# Polar metabolites in mouse heart, kidney, liver and lung tissue

Heart, kidney, liver and lung were taken from adult C57BL/6J;129/SvJ hybrid mice and snap frozen. Polar metabolites were extracted from the homogenized tissue and measured by HILIC LC-MS. The profile compares each metabolite's level across the four organs. It comes from a wider study of arginine and nitrogen metabolism in kidney cancer.

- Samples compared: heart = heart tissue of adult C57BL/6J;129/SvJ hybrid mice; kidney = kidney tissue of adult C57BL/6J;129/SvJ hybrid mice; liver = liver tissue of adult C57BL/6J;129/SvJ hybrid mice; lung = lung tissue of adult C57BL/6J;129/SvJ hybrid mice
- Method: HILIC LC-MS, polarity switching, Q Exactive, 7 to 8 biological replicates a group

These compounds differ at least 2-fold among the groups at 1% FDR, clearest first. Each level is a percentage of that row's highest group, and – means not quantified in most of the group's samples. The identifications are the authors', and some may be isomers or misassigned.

- Glutarylcarnitine  heart = <1, kidney = 54, liver = 100, lung = 2
- N-Acetylglutamic acid  heart = 1, kidney = 10, liver = 100, lung = 3
- Glucuronic acid  heart = 1, kidney = 100, liver = 51, lung = 12
- 5-Aminovaleric acid  heart = 2, kidney = 23, liver = 100, lung = 4
- N-Acetylhistidine  heart = 2, kidney = 15, liver = 100, lung = 5
- Guanidoacetic acid  heart = 3, kidney = 100, liver = 4, lung = 4
- gamma-Glutamylglutamic acid  heart = <1, kidney = 100, liver = <1, lung = 4
- Glycerophosphocholine  heart = 3, kidney = 100, liver = 23, lung = 61
- gamma-Glutamylphenylalanine  heart = 2, kidney = 100, liver = 7, lung = 11
- Guanidinosuccinic acid  heart = <1, kidney = 3, liver = 100, lung = 2
- gamma-Glutamylglutamine  heart = 4, kidney = 100, liver = 2, lung = 18
- beta-Citrylglutamic acid  heart = 2, kidney = 100, liver = <1, lung = 32
- Gluconic acid  heart = 4, kidney = 33, liver = 100, lung = 10
- Arginine  heart = 100, kidney = 70, liver = 4, lung = 45
- Sarcosine  heart = 2, kidney = 4, liver = 100, lung = 8
- N-Acetylhexosamine  heart = 3, kidney = 100, liver = 23, lung = 9
- NADH  heart = 91, kidney = 100, liver = 82, lung = 2
- Acetyl-CoA  heart = 29, kidney = 23, liver = 100, lung = 3
- N6-Acetyllysine  heart = 4, kidney = 100, liver = 48, lung = 16
- Ophthalmic acid  heart = 2, kidney = 10, liver = 100, lung = 10
- Adenosine  heart = 100, kidney = 20, liver = 16, lung = 5
- Glycerophosphoethanolamine  heart = 7, kidney = 100, liver = 21, lung = 56
- Glycerol 3-phosphate  heart = 52, kidney = 89, liver = 100, lung = 6
- Succinylcarnitine or Methylmalonylcarnitine  heart = 100, kidney = 6, liver = 9, lung = 4
- CAR 16:0;OH  heart = 100, kidney = 8, liver = 2, lung = 11
- 4-Guanidinobutanoic acid  heart = 2, kidney = 20, liver = 100, lung = 6
- N-Acetylglutamine  heart = 3, kidney = 20, liver = 100, lung = 5
- CAR 16:2  heart = 100, kidney = 9, liver = 2, lung = 4
- Sedoheptulose 7-phosphate  heart = 5, kidney = 34, liver = 100, lung = 25
- Cystathionine  heart = <1, kidney = 5, liver = 100, lung = 5
- CAR 18:1;OH  heart = 100, kidney = 4, liver = 3, lung = 8
- S-Adenosylhomocysteine  heart = 3, kidney = 17, liver = 100, lung = 8
- gamma-Glutamylcysteine  heart = 7, kidney = 100, liver = 35, lung = 9
- Citrulline  heart = 100, kidney = 10, liver = 18, lung = 46
- CAR 18:0  heart = 100, kidney = 24, liver = 6, lung = 7
- Succinyladenosine  heart = 97, kidney = 100, liver = 68, lung = 3
- CAR 18:2  heart = 100, kidney = 14, liver = 4, lung = 4
- gamma-Glutamylglycine  heart = 2, kidney = 100, liver = 9, lung = 13
- Carnosine  heart = 70, kidney = 100, liver = 4, lung = 20
- CAR 14:2  heart = 100, kidney = 12, liver = 4, lung = 8
- Thiamine  heart = 12, kidney = 70, liver = 100, lung = 6
- Glucose  heart = 9, kidney = 12, liver = 100, lung = 19
- Uridine  heart = 61, kidney = 100, liver = 44, lung = 9
- Succinic acid  heart = 100, kidney = 73, liver = 80, lung = 8
- Hexanoylglutamine  heart = 6, kidney = 100, liver = 16, lung = 26
- CAR 16:1;OH  heart = 100, kidney = 7, liver = 5, lung = 13
- Creatine  heart = 100, kidney = 22, liver = 14, lung = 20
- Pantothenic acid  heart = 100, kidney = 54, liver = 8, lung = 20
- CAR 16:0  heart = 100, kidney = 23, liver = 7, lung = 19
- Glycine  heart = 13, kidney = 77, liver = 35, lung = 100
- Phosphoethanolamine  heart = 14, kidney = 100, liver = 14, lung = 56
- NMN  heart = 7, kidney = 100, liver = 4, lung = 5
- CAR 18:1  heart = 100, kidney = 13, liver = 9, lung = 9
- gamma-Glutamylvaline  heart = 7, kidney = 62, liver = 100, lung = 22
- N-Acetylneuraminic acid  heart = 9, kidney = 24, liver = 79, lung = 100
- Betaine  heart = 16, kidney = 86, liver = 100, lung = 50
- Uracil  heart = 20, kidney = 100, liver = 8, lung = 20
- Kynurenic acid  heart = 3, kidney = 100, liver = 20, lung = 10
- CAR 14:0  heart = 100, kidney = 16, liver = 7, lung = 18
- Cytidine  heart = 100, kidney = 31, liver = 8, lung = 30
- gamma-Glutamylproline  heart = 100, kidney = 27, liver = 52, lung = 12
- epsilon-(gamma-Glutamyl)lysine  heart = 8, kidney = 100, liver = 10, lung = 40
- N-Acetylasparagine  heart = 19, kidney = 100, liver = 37, lung = 11
- Homocysteine  heart = 7, kidney = 100, liver = 6, lung = 15
- Ornithine  heart = 11, kidney = 21, liver = 100, lung = 26
- Kynurenine  heart = 16, kidney = 3, liver = 6, lung = 100
- N-Formylkynurenine  heart = 27, kidney = 15, liver = 7, lung = 100
- CAR 3:0;DC  heart = 100, kidney = 18, liver = 22, lung = 13
- Hexanoylglycine  heart = 8, kidney = 100, liver = 60, lung = 14
- Aminoadipic acid  heart = 4, kidney = 31, liver = 100, lung = 28
- CAR 16:2;OH  heart = 100, kidney = 11, liver = 5, lung = 10
- CAR 14:1  heart = 100, kidney = 12, liver = 8, lung = 16
- CAR 14:1;OH  heart = 100, kidney = 9, liver = 7, lung = 34
- NAD+  heart = 96, kidney = 100, liver = 72, lung = 12
- Choline  heart = 23, kidney = 100, liver = 16, lung = 44
- CAR 16:1  heart = 100, kidney = 11, liver = 10, lung = 9
- Adenine  heart = 100, kidney = 97, liver = 42, lung = 21
- Cyclic ADP-ribose  heart = 96, kidney = 100, liver = 74, lung = 12
- Indole-3-lactic acid  heart = 13, kidney = 100, liver = 17, lung = 12
- CAR 4:0;OH  heart = 100, kidney = 11, liver = 13, lung = 12
- S-Succinylglutathione  heart = 57, kidney = 10, liver = 76, lung = 100
- XMP  heart = 72, kidney = 44, liver = 100, lung = 14
- FAD  heart = 98, kidney = 93, liver = 100, lung = 20
- UDP-glucose  heart = 19, kidney = 55, liver = 100, lung = 30
- Glutathione  heart = 21, kidney = 7, liver = 100, lung = 29
- Guanine  heart = 13, kidney = 100, liver = 16, lung = 13
- Homocitrulline  heart = 13, kidney = 100, liver = 100, lung = 20
- 3-Hydroxytrimethyllysine  heart = 32, kidney = 100, liver = 16, lung = 16
- Histidine  heart = 50, kidney = 24, liver = 100, lung = 24
- Nicotinamide riboside  heart = 18, kidney = 100, liver = 22, lung = 16
- Adenylosuccinic acid  heart = 100, kidney = 52, liver = 10, lung = 33
- CoA  heart = 55, kidney = 50, liver = 100, lung = 15
- CDP-choline  heart = 90, kidney = 90, liver = 100, lung = 20
- UMP  heart = 18, kidney = 56, liver = 100, lung = 49
- N-Acetylhexosamine phosphate  heart = 16, kidney = 100, liver = 48, lung = 19
- Uric acid  heart = 18, kidney = 49, liver = 100, lung = 54
- Glycerophosphoinositol  heart = 21, kidney = 77, liver = 100, lung = 35
- NADPH  heart = 61, kidney = 72, liver = 100, lung = 13
- Ureidopropionic acid  heart = 12, kidney = 100, liver = 50, lung = 13
- Anserine  heart = 48, kidney = 100, liver = 12, lung = 33
- Inosine  heart = 61, kidney = 100, liver = 34, lung = 12
- Glutamine  heart = 100, kidney = 24, liver = 57, lung = 37
- Glutathione disulfide  heart = 14, kidney = 33, liver = 100, lung = 39
- UDP-N-acetylglucosamine  heart = 25, kidney = 77, liver = 100, lung = 43
- Cysteinylglycine  heart = 18, kidney = 4, liver = 100, lung = 27
- Xanthosine  heart = 6, kidney = 100, liver = 10, lung = 3
- Hippuric acid  heart = 17, kidney = 100, liver = 20, lung = 27
- Orotidine  heart = 25, kidney = 32, liver = 31, lung = 100
- 4-Hydroxyproline  heart = 24, kidney = 56, liver = 100, lung = 52
- Pyroglutamic acid  heart = 35, kidney = 100, liver = 27, lung = 19
- Guanosine  heart = 57, kidney = 100, liver = 78, lung = 12
- CAR 5:0;OH  heart = 55, kidney = 100, liver = 26, lung = 42
- Methionine  heart = 100, kidney = 85, liver = 27, lung = 64
- Dihydroorotic acid  heart = 73, kidney = 59, liver = 100, lung = 20
- CMP-N-acetylneuraminic acid  heart = 59, kidney = 38, liver = 25, lung = 100
- Asparagine  heart = 100, kidney = 49, liver = 31, lung = 53
- dTMP  heart = 59, kidney = 11, liver = 100, lung = 14
- Aspartic acid  heart = 67, kidney = 100, liver = 22, lung = 89
- Lactic acid  heart = 100, kidney = 64, liver = 68, lung = 25
- Alanine  heart = 71, kidney = 33, liver = 100, lung = 40
- 4-Hydroxyphenylpyruvic acid  heart = 7, kidney = 37, liver = 46, lung = 100
- Glycerophosphoglycerol  heart = 34, kidney = 28, liver = 100, lung = 58
- N-Acetylarginine  heart = 20, kidney = 100, liver = 76, lung = 80
- IMP  heart = 31, kidney = 100, liver = 50, lung = 19
- Orotic acid  heart = 26, kidney = 100, liver = 38, lung = 62
- Fructose 6-phosphate  heart = 25, kidney = 31, liver = 100, lung = 12
- Taurine  heart = 100, kidney = 44, liver = 81, lung = 44
- Glucose 6-phosphate  heart = 27, kidney = 15, liver = 100, lung = 16
- Hypoxanthine  heart = 40, kidney = 100, liver = 25, lung = 19
- N-Acetylphenylalanine  heart = 19, kidney = 38, liver = 100, lung = 53
- ADP  heart = 100, kidney = 30, liver = 62, lung = 18
- Glycylglycine  heart = 34, kidney = 43, liver = 100, lung = 23
- N-Carbamoylaspartic acid  heart = 22, kidney = 73, liver = 48, lung = 100
- Indoxyl sulfate  heart = 22, kidney = 100, liver = 18, lung = 35
- Homoarginine  heart = 100, kidney = 45, liver = 82, lung = 19
- Methionine sulfoxide  heart = 56, kidney = 97, liver = 23, lung = 100
- 4-Hydroxyphenyllactic acid  heart = 48, kidney = 37, liver = 100, lung = 21
- GDP-glucose  heart = 36, kidney = 41, liver = 100, lung = 64
- Glutamic acid  heart = 92, kidney = 100, liver = 42, lung = 58
- AMP  heart = 100, kidney = 55, liver = 39, lung = 48
- AICAR  heart = 19, kidney = 62, liver = 100, lung = 71
- N-Acetylserine  heart = 39, kidney = 74, liver = 100, lung = 78
- N-Acetylmethionine  heart = 28, kidney = 100, liver = 63, lung = 73
- N6,N6,N6-Trimethyllysine  heart = 63, kidney = 64, liver = 35, lung = 100
- CAR 2:0  heart = 100, kidney = 40, liver = 51, lung = 72
- CMP  heart = 30, kidney = 61, liver = 68, lung = 100
- Phosphocholine  heart = 27, kidney = 100, liver = 74, lung = 53
- N-Acetylaspartic acid  heart = 98, kidney = 59, liver = 25, lung = 100
- Raffinose  heart = 27, kidney = 51, liver = 100, lung = 81
- Carnitine  heart = 60, kidney = 81, liver = 47, lung = 100
- Hexosamine phosphate  heart = 39, kidney = 86, liver = 100, lung = 53
- Aconitic acid  heart = 51, kidney = 25, liver = 25, lung = 100
- CAR 3:0  heart = 60, kidney = 100, liver = 76, lung = 31
- UDP  heart = 100, kidney = 20, liver = 94, lung = 78
- S-(2-Succinyl)cysteine  heart = 58, kidney = 37, liver = 52, lung = 100
- GMP  heart = 42, kidney = 100, liver = 97, lung = 75
- cAMP  heart = 56, kidney = 34, liver = 48, lung = 100
- Lysine  heart = 100, kidney = 51, liver = 81, lung = 49
- ATP  heart = 53, kidney = 21, liver = 100, lung = 16
- beta-Alanine  heart = 46, kidney = 52, liver = 100, lung = 48
- GDP  heart = 93, kidney = 41, liver = 29, lung = 100
- Xanthine  heart = 56, kidney = 100, liver = 78, lung = 33
- Deoxycarnitine  heart = 86, kidney = 69, liver = 49, lung = 100
- Citric acid  heart = 81, kidney = 57, liver = 42, lung = 100
- CAR 4:0  heart = 100, kidney = 47, liver = 67, lung = 56
- 2-Phosphoglyceric acid or 3-Phosphoglyceric acid  heart = 100, kidney = 61, liver = 47, lung = 80
- N-Acetylaspartylglutamic acid  heart = 100, kidney = 46, liver = 64, lung = 45

Liver carries the urea-cycle activator N-acetylglutamate, ornithine, sarcosine and cystathionine, which fits its roles in nitrogen disposal and methionine metabolism, while arginine is low there, as expected where arginase is abundant. Kidney leads for guanidinoacetate, the first intermediate of creatine synthesis, and for the renal osmolyte glycerophosphocholine. Heart is richest in long-chain and succinyl acylcarnitines, which reflects its reliance on fatty-acid oxidation; all of these tissues also contain blood.